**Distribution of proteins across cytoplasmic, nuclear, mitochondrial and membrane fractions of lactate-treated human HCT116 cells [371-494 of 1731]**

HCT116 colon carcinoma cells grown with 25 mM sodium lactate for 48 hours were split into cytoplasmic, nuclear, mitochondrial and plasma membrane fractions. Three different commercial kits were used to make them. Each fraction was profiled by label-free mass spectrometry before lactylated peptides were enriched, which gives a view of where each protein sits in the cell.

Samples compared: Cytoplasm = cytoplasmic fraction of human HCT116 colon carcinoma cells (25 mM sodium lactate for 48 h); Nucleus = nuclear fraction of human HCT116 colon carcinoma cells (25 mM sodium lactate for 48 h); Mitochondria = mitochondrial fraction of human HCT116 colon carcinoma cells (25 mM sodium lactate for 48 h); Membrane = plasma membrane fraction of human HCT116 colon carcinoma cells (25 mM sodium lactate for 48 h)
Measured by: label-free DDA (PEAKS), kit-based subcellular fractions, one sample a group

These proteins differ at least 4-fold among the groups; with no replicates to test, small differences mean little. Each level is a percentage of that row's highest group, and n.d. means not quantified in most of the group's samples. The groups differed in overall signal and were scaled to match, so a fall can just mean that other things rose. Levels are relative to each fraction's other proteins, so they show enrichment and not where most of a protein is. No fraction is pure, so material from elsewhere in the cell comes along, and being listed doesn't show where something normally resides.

| Gene | Cytoplasm | Nucleus | Mitochondria | Membrane |
| --- | --- | --- | --- | --- |
| PELP1 | <1 | 100 | n.d. | <1 |
| MYOF | <1 | 25 | 85 | 100 |
| HSD17B10 | 25 | 29 | 100 | 18 |
| ITPRID2 | 15 | 87 | 100 | 21 |
| PPA1 | 100 | <1 | 10 | 23 |
| WDR75 | <1 | 100 | n.d. | <1 |
| RBBP4 | 74 | 100 | 3 | 14 |
| NIFK | 2 | 100 | n.d. | <1 |
| NUP155 | 1 | 100 | 8 | <1 |
| DDX27 | <1 | 100 | <1 | <1 |
| EIF5A | 100 | 6 | 32 | 65 |
| DDX39B | 21 | 100 | 16 | 12 |
| HYOU1 | 51 | 12 | 16 | 100 |
| RRP9 | 5 | 100 | n.d. | <1 |
| SRSF10 | 7 | 100 | 3 | 1 |
| EIF2S3 | 7 | 100 | 8 | 19 |
| SRRT | 24 | 100 | 8 | <1 |
| RNPS1 | 5 | 100 | 3 | 1 |
| H2AC20 | <1 | 15 | 100 | <1 |
| MACROH2A2 | n.d. | 100 | 2 | n.d. |
| EMG1 | <1 | 100 | <1 | <1 |
| DSG2 | 5 | 19 | 100 | 95 |
| RBM8A | 6 | 100 | n.d. | 3 |
| PRDX2 | 73 | 5 | 100 | 87 |
| SMC1A | 3 | 100 | <1 | <1 |
| RPL31 | 24 | 100 | 20 | 27 |
| WDR12 | 3 | 100 | n.d. | <1 |
| NDUFB1 | n.d. | 5 | 100 | 1 |
| UHRF1 | n.d. | 100 | <1 | <1 |
| SRRM1 | 14 | 100 | 5 | 3 |
| PTK7 | 22 | <1 | 18 | 100 |
| PLXNB2 | <1 | n.d. | 17 | 100 |
| NPEPPS | 100 | n.d. | <1 | 29 |
| VARS1 | 100 | 8 | 35 | 33 |
| CHERP | 11 | 100 | 9 | 2 |
| SFXN3 | n.d. | n.d. | 100 | <1 |
| FABP5 | 100 | <1 | 3 | 35 |
| MYO1B | 6 | 36 | 44 | 100 |
| PUM3 | <1 | 100 | <1 | <1 |
| PCNA | 100 | 13 | 3 | 18 |
| SLC25A13 | n.d. | n.d. | 100 | 2 |
| PRDX5 | 69 | 4 | 100 | 16 |
| CPSF6 | 6 | 100 | 6 | 2 |
| ARHGDIA | 100 | n.d. | 13 | 31 |
| DHODH | n.d. | <1 | 100 | <1 |
| LAMP1 | 3 | n.d. | 29 | 100 |
| ACTL6A | 3 | 100 | <1 | <1 |
| PEBP1 | 100 | n.d. | 5 | 22 |
| USP39 | 6 | 100 | 2 | 2 |
| PLIN3 | 86 | <1 | 20 | 100 |
| RACGAP1 | n.d. | 4 | 100 | <1 |
| CCDC47 | n.d. | 64 | 100 | 24 |
| PARK7 | 100 | n.d. | 3 | 29 |
| NHP2 | 4 | 100 | <1 | 2 |
| DDX54 | 4 | 100 | <1 | <1 |
| TARDBP | 14 | 100 | 6 | 11 |
| METAP1 | 10 | 100 | 4 | 6 |
| PRDX6 | 100 | 2 | 15 | 31 |
| SERPINH1 | 8 | 16 | 100 | 90 |
| HMGB2 | 10 | 100 | 17 | 10 |
| GAR1 | 5 | 100 | 2 | 3 |
| GAA | 12 | n.d. | 10 | 100 |
| ACLY | 100 | 2 | 25 | 29 |
| AHCY | 100 | <1 | 8 | 28 |
| SUN1 | n.d. | 100 | 1 | n.d. |
| EPRS1 | 100 | 5 | 22 | 14 |
| GNAI1 | <1 | 4 | 37 | 100 |
| NUP98 | 3 | 100 | 4 | <1 |
| MSN | 26 | 5 | 2 | 100 |
| ITGA6 | <1 | <1 | 9 | 100 |
| GNAI2 | <1 | 4 | 22 | 100 |
| SNRPF | 20 | 100 | 14 | 6 |
| NDUFA7 | n.d. | 9 | 100 | <1 |
| CEBPZ | <1 | 100 | <1 | n.d. |
| SLC1A5 | <1 | n.d. | 4 | 100 |
| UTP4 | <1 | 100 | n.d. | n.d. |
| CYCS | 14 | 100 | 30 | 16 |
| CDH3 | 1 | 6 | 16 | 100 |
| CPNE3 | 15 | 51 | 7 | 100 |
| NDUFB7 | n.d. | 7 | 100 | n.d. |
| S100A14 | <1 | 11 | 24 | 100 |
| PGD | 100 | n.d. | n.d. | 24 |
| MRTO4 | 1 | 100 | <1 | 6 |
| TMED10 | 2 | 10 | 100 | 58 |
| GOT2 | 27 | 1 | 100 | 9 |
| PYCR1 | 13 | 84 | 100 | 30 |
| TOMM7 | n.d. | n.d. | 100 | <1 |
| TRA2A | 6 | 100 | 1 | 1 |
| YBX1 | 62 | 100 | 22 | 74 |
| DBN1 | 60 | 56 | 17 | 100 |
| PGRMC1 | <1 | 3 | 100 | 40 |
| TOR1AIP1 | n.d. | 100 | 1 | <1 |
| EPB41L2 | 12 | 2 | <1 | 100 |
| KIF23 | <1 | <1 | 100 | 1 |
| RBM3 | 11 | 100 | 5 | 10 |
| MRPL4 | 2 | <1 | 100 | 1 |
| RTN4 | 11 | 2 | 56 | 100 |
| SEPTIN9 | 10 | 11 | 14 | 100 |
| SEPTIN2 | 12 | 12 | 13 | 100 |
| MRPL15 | 2 | <1 | 100 | 1 |
| CDH1 | 2 | 1 | 13 | 100 |
| SNW1 | 2 | 100 | 2 | <1 |
| UTP14A | <1 | 100 | n.d. | <1 |
| MRPL10 | 3 | 13 | 100 | 2 |
| MRPL45 | 1 | 8 | 100 | 2 |
| SMC3 | 3 | 100 | <1 | 3 |
| MRPL38 | 3 | 2 | 100 | 3 |
| NUDT21 | 7 | 100 | 9 | 3 |
| APOO | n.d. | n.d. | 100 | 1 |
| MPHOSPH10 | 1 | 100 | n.d. | <1 |
| NOL6 | 2 | 100 | <1 | <1 |
| RRP1B | 3 | 100 | 2 | 3 |
| TXNDC5 | 67 | 3 | 9 | 100 |
| LTA4H | 100 | n.d. | 2 | 16 |
| NOLC1 | 43 | 100 | 8 | 4 |
| NDUFA11 | n.d. | 12 | 100 | 3 |
| MANF | 2 | 100 | 2 | 28 |
| GDAP1 | n.d. | 5 | 100 | 1 |
| DDB1 | 61 | 100 | 5 | 22 |
| HNRNPUL1 | 23 | 100 | 8 | 9 |
| FIP1L1 | 7 | 100 | <1 | 3 |
| MYO6 | 6 | 97 | 100 | 70 |
| MDH1 | 100 | n.d. | 1 | 28 |
| WDR1 | 100 | <1 | 33 | 90 |